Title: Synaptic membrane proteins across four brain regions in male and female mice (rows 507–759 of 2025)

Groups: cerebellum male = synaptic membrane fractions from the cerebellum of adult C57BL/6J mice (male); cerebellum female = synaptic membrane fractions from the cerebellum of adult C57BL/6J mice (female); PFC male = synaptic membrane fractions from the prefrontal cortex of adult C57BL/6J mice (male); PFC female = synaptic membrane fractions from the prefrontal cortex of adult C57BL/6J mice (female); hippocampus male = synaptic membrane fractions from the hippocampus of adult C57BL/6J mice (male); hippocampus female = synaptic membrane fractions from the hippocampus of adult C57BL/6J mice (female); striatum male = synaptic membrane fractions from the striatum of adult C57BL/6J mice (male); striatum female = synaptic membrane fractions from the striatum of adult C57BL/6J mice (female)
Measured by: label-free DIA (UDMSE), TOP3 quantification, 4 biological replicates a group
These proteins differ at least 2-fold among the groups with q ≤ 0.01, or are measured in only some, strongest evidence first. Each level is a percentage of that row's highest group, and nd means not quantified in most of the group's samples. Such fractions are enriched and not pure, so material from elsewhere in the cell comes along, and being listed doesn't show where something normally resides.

gene name,cerebellum male,cerebellum female,PFC male,PFC female,hippocampus male,hippocampus female,striatum male,striatum female
Baz1b,94,100,19,28,18,22,17,13
Dnajb5,20,24,77,100,52,46,40,38
Ncan,18,27,74,100,70,63,26,33
Lmtk3,25,27,77,85,99,100,54,54
Chn2,100,98,nd,9,nd,nd,nd,nd
Kcnj4,nd,nd,71,66,26,23,97,100
Rab3c,33,16,24,27,19,12,100,96
Tenm3,16,nd,55,81,90,100,57,63
Mylk,83,100,89,93,93,88,18,18
Copg2,68,100,17,16,40,47,35,42
Adck1,24,23,100,88,62,57,79,85
Clip1,85,100,65,67,69,64,28,24
Slc2a13,21,25,47,39,28,31,100,95
Grm8,nd,15,54,48,91,100,57,54
Esyt1,100,86,29,19,38,45,33,26
Isca2,89,92,87,100,93,84,18,19
Ola1,36,26,23,17,27,23,100,91
Smarca1,27,23,43,40,30,25,100,93
Nptx1,76,63,78,71,100,82,32,28
Dock11,87,100,88,84,80,62,24,36
Ca2,50,53,15,15,18,15,100,80
Eno2,100,93,72,78,86,89,37,35
Mrtfb,22,nd,84,87,100,98,20,24
Git2,100,89,20,26,nd,nd,14,nd
Esd,44,37,25,21,25,22,100,96
Kctd12,92,100,36,34,63,69,32,32
Tmpo,77,100,16,17,24,26,18,12
Prrt1,20,21,58,55,86,100,34,33
Rplp1,61,75,100,87,56,58,14,15
Ywhah,100,100,65,60,83,82,33,30
Maob,25,26,82,91,58,62,100,95
Timm10,31,28,100,91,51,38,21,21
Mia3,75,100,66,76,68,75,26,28
Kcnq5,100,86,16,18,60,43,27,25
Cntn2,100,95,35,31,29,39,35,38
Ehd1,86,100,21,23,25,29,59,62
Gabrb3,35,32,70,74,67,70,97,100
Myadm,40,34,49,34,84,100,17,19
Ccsap,22,32,100,88,81,82,61,66
Sparc,100,99,16,18,nd,nd,nd,nd
Fyn,35,42,41,46,26,27,100,99
Atp12a,32,28,23,18,26,23,77,100
Slc25a20,16,14,26,21,25,25,78,100
Prkar1b,36,34,97,100,47,50,30,32
Sytl2,nd,nd,22,21,5,nd,94,100
Pfdn5,54,100,69,nd,68,89,11,14
Mrps30,21,22,70,59,57,47,100,90
Ppp3r1,100,65,49,61,32,39,19,16
Espl1,32,23,22,21,22,16,95,100
Prkar2b,29,29,76,83,100,87,72,69
Cops4,34,32,78,49,18,23,100,84
Rps18,50,55,17,26,13,17,83,100
Apex1,90,100,21,37,16,18,48,43
Ppia,78,78,45,43,24,22,100,83
Ampd2,66,100,30,39,23,29,18,22
Slc4a4,100,98,46,37,25,39,52,49
Aldoc,97,100,49,52,56,57,39,37
Atp6ap2,22,20,25,25,22,19,80,100
Kdm5d,nd,nd,73,75,99,100,nd,15
Cacna1s,49,49,20,24,14,12,100,70
Rab4a,95,95,74,68,100,96,31,32
Lxn,100,61,24,21,16,35,31,28
Suox,22,17,43,29,22,21,88,100
Pals2,100,96,30,31,56,57,42,33
Tpm1,100,94,21,23,31,21,nd,nd
Grpel1,48,44,61,79,90,100,29,25
Aldh7a1,81,75,47,42,27,32,100,100
Trim28,65,100,14,25,32,36,27,26
Ppme1,65,80,100,71,nd,nd,8,8
Fahd2a,46,37,63,52,26,18,99,100
Eif2s2,70,100,30,49,56,72,18,22
Tsc1,23,48,27,22,90,100,13,14
Hspa5,89,94,92,100,98,96,39,38
Samd9l,nd,16,70,50,43,57,100,94
Mapk10,26,26,41,52,39,36,100,73
Gad2,24,19,35,38,47,27,100,99
Entpd2,23,22,63,67,73,84,100,93
Kcnd2,100,84,27,30,44,51,43,45
Map6d1,19,22,55,44,39,31,100,80
Mecp2,77,100,15,23,18,17,27,21
Rab11fip2,24,25,65,65,93,100,44,41
Pgs1,23,19,50,29,11,nd,90,100
Cdc42bpg,63,100,15,13,73,95,25,23
Thrap3,69,100,19,28,20,23,16,15
Slc6a3,nd,nd,5,13,4,nd,96,100
Numa1,44,33,26,43,53,100,9,14
Rasgrp1,16,nd,67,78,81,100,93,94
Txnrd2,36,24,100,90,28,30,64,75
Dnajc5,25,25,17,16,14,19,100,96
Slc4a1,52,47,100,79,71,69,22,19
Erp44,46,62,39,41,71,100,19,19
Prkar2a,97,100,76,75,94,95,37,32
Prkar1a,73,76,97,94,97,100,21,21
Lrrk2,33,31,86,84,61,52,100,94
Epb41,96,100,27,30,29,31,21,22
Gfm1,34,33,65,53,29,24,94,100
Rap1a,60,46,59,61,29,17,92,100
Bdp1,69,56,67,64,78,100,16,19
Vamp1,45,49,38,30,74,100,16,21
Mark2,37,36,100,91,95,95,99,97
Adh5,100,75,24,24,23,27,35,35
Sh2d5,nd,nd,21,20,20,16,100,92
Ctsb,100,84,66,75,49,41,30,27
Cttnbp2,35,49,65,65,100,99,34,36
Cacng7,100,96,38,39,20,21,31,30
Pgam5,13,13,100,84,57,57,26,28
Klc2,91,100,32,34,38,40,37,28
Strn4,46,59,83,79,100,87,30,29
Sacs,31,54,35,41,19,26,95,100
Snrnp70,80,100,58,49,77,76,19,18
Mgll,29,23,100,83,36,22,83,85
Lmnb1,100,95,37,48,84,75,20,18
Grin1,28,28,84,82,75,100,45,43
Epdr1,100,96,69,70,50,46,25,27
Abhd17b,26,22,36,40,18,nd,94,100
Tomm7,42,31,85,60,24,19,98,100
Kcnma1,32,31,97,92,91,100,67,65
Cse1l,100,83,35,32,25,26,77,68
Ptpa,38,26,39,37,38,21,100,92
Gprin1,57,53,67,76,94,100,35,38
Fibcd1,nd,nd,26,32,81,100,21,29
Slc25a23,29,23,80,65,42,37,98,100
Bag5,35,33,21,22,22,23,100,97
Strip2,68,90,38,35,23,nd,85,100
Sms,100,78,32,51,78,89,17,14
Csmd3,8,9,11,15,7,nd,100,97
Lin7a,100,94,20,29,18,16,3,nd
Fer,99,100,19,21,53,57,nd,nd
Pdhx,62,69,100,93,97,83,35,36
Tnks1bp1,47,41,66,100,81,79,8,11
Kif3a,96,100,53,61,66,63,nd,23
Cep170b,30,32,78,88,92,100,43,52
Slc12a2,100,93,32,36,54,61,45,44
Nsg1,96,100,41,50,23,41,31,34
Hnrnpul2,65,100,19,24,27,24,23,32
Arhgap32,27,33,100,93,77,62,44,40
Wdr81,100,87,24,17,30,35,52,55
Tppp3,84,100,26,27,14,13,67,73
Inpp4a,97,100,38,37,45,42,31,30
Cenpe,100,92,45,44,32,33,33,34
Hnrnpu,88,100,33,46,29,30,48,53
Hdhd2,100,66,42,36,33,23,46,40
Gsr,100,95,45,46,37,35,46,41
Snrnp200,73,100,52,50,54,74,24,23
Pygm,100,86,25,31,40,50,46,40
Actbl2,33,33,77,67,87,100,34,16
Ncam2,39,37,87,89,71,74,100,96
Sccpdh,50,39,85,79,31,30,100,97
Slc25a22,43,38,90,86,67,67,92,100
Vcam1,38,44,100,97,100,99,29,45
Pars2,32,36,54,67,31,22,100,92
Clstn1,49,60,100,87,83,98,33,25
Acadm,66,56,51,54,33,23,100,88
Gnl1,66,72,29,24,37,46,100,97
Capns1,100,75,34,34,32,32,32,29
Diras1,74,100,33,28,18,15,70,54
Ppp1r7,100,87,54,50,47,46,25,22
Map1lc3a,27,26,25,27,20,14,100,100
Inpp1,98,100,32,29,30,29,32,29
Nt5dc3,24,23,60,62,36,27,100,96
Fmn1,25,27,58,62,83,78,100,90
Psmb6,93,100,69,60,75,76,33,30
Ncdn,46,36,69,60,92,96,100,97
Eif5b,34,91,32,20,75,100,16,16
Prkaca,13,12,14,23,28,22,100,86
Arap1,75,100,28,40,nd,nd,12,nd
Dlgap4,32,30,100,99,98,94,43,38
Abcb7,47,49,41,32,27,28,96,100
Tpr,80,98,29,38,96,100,48,51
Plxna4,42,34,66,65,94,100,62,66
Pdk3,25,22,65,79,35,28,100,84
Mtss2,85,100,34,34,39,40,40,23
Spcs2,26,25,30,30,50,67,85,100
Arhgap5,81,100,32,41,38,38,31,27
Acsl4,33,33,88,83,84,80,100,100
Emc8,82,100,96,98,73,75,35,31
Sar1a,38,51,41,33,14,18,100,100
Hpcal1,100,99,19,21,41,50,20,16
Sncb,80,100,63,63,50,37,7,7
Emc7,30,25,27,30,33,19,97,100
Rap2a,36,37,89,97,100,93,85,87
Stip1,100,92,54,67,88,85,25,24
Uqcrb,26,27,18,37,14,13,97,100
Med12,55,56,100,84,92,76,23,18
Mtnd1,14,11,10,9,nd,nd,100,96
Grid1,28,33,68,69,95,86,100,92
Dcps,88,100,38,23,50,55,28,23
Ppp1r8,72,100,38,42,34,37,22,28
Vcp,100,98,73,63,64,62,42,36
App,81,91,85,97,95,100,38,33
Fhl1,69,55,27,32,31,25,97,100
Sfpq,80,100,36,45,33,33,22,26
Celsr3,48,57,27,20,36,28,99,100
Gfra1,nd,nd,28,28,45,39,100,99
Vwf,17,10,36,19,26,28,79,100
Pmfbp1,100,93,nd,nd,23,23,nd,nd
Eif6,100,87,82,60,57,54,17,16
Apba2,48,49,69,69,100,98,34,31
Gnat2,12,17,53,32,30,6,100,98
Cpne5,26,20,64,54,49,34,100,82
Rab15,19,32,100,64,61,86,60,58
Gpt2,28,17,58,nd,26,nd,96,100
Ndufa2,39,37,55,58,28,22,97,100
Frmpd4,33,39,51,48,32,10,100,93
Pex5,60,60,100,93,92,97,25,31
Anp32b,85,100,36,39,34,37,27,27
Mrps9,44,38,93,100,40,22,61,59
Fis1,38,42,42,48,22,24,97,100
Dpysl4,100,95,40,52,62,60,35,34
Cul3,57,50,34,43,35,27,94,100
Setd7,100,64,42,41,32,28,26,24
Abat,56,57,55,53,40,36,96,100
Top2b,90,100,18,21,22,nd,27,28
Acsf3,34,31,52,43,23,24,100,88
Rgs17,38,29,64,77,46,42,99,100
Psat1,51,45,39,41,31,24,100,86
Ablim3,100,73,24,26,24,24,27,24
Snap47,36,43,89,82,100,89,61,58
Erbin,37,33,79,89,91,100,29,29
Hspa2,44,37,64,64,93,100,33,31
Cat,100,92,52,58,61,63,38,29
Tomm5,27,24,36,43,30,26,100,88
Slc4a10,100,94,88,84,87,97,42,35
Myo7a,63,72,87,88,100,99,35,37
Syn3,32,30,70,69,58,62,100,96
Psmb3,32,16,24,22,16,nd,100,100
Atm,28,25,36,35,42,27,100,96
Gucy1b1,33,36,59,54,61,55,100,100
Prune1,100,78,45,41,56,53,34,29
Ndufa4,44,32,67,59,29,24,95,100
Tenm1,42,35,72,83,48,45,94,100
Cpt2,49,36,58,36,24,26,100,86
Mtch1,38,34,100,100,78,73,91,98
Ddt,100,64,20,18,15,nd,27,24
Gde1,39,73,90,83,27,24,100,90
Prodh,27,28,89,100,79,73,92,97
St13,48,58,8,31,12,10,84,100
Tcea1,14,17,24,22,35,14,97,100
Csnk2b,41,33,44,48,32,27,100,94
Rps10,22,22,31,14,nd,nd,85,100
Ash1l,24,21,52,42,31,31,56,100
Top1,69,100,23,34,25,29,26,21
Ndufv2,65,65,100,91,84,67,34,32
Cmya5,44,35,48,60,100,96,20,17
Mrpl9,26,26,77,74,40,50,96,100
Nop58,62,100,40,56,18,21,nd,57
Cdh2,34,36,73,67,93,100,57,59
Alb,84,100,64,64,64,69,32,34
Kif5b,100,95,33,37,39,40,48,49
Eif4h,87,100,41,52,77,65,25,27
Crip2,35,40,84,87,100,92,86,75
Eea1,96,100,41,46,23,23,38,41
Brinp1,31,24,100,88,nd,nd,78,79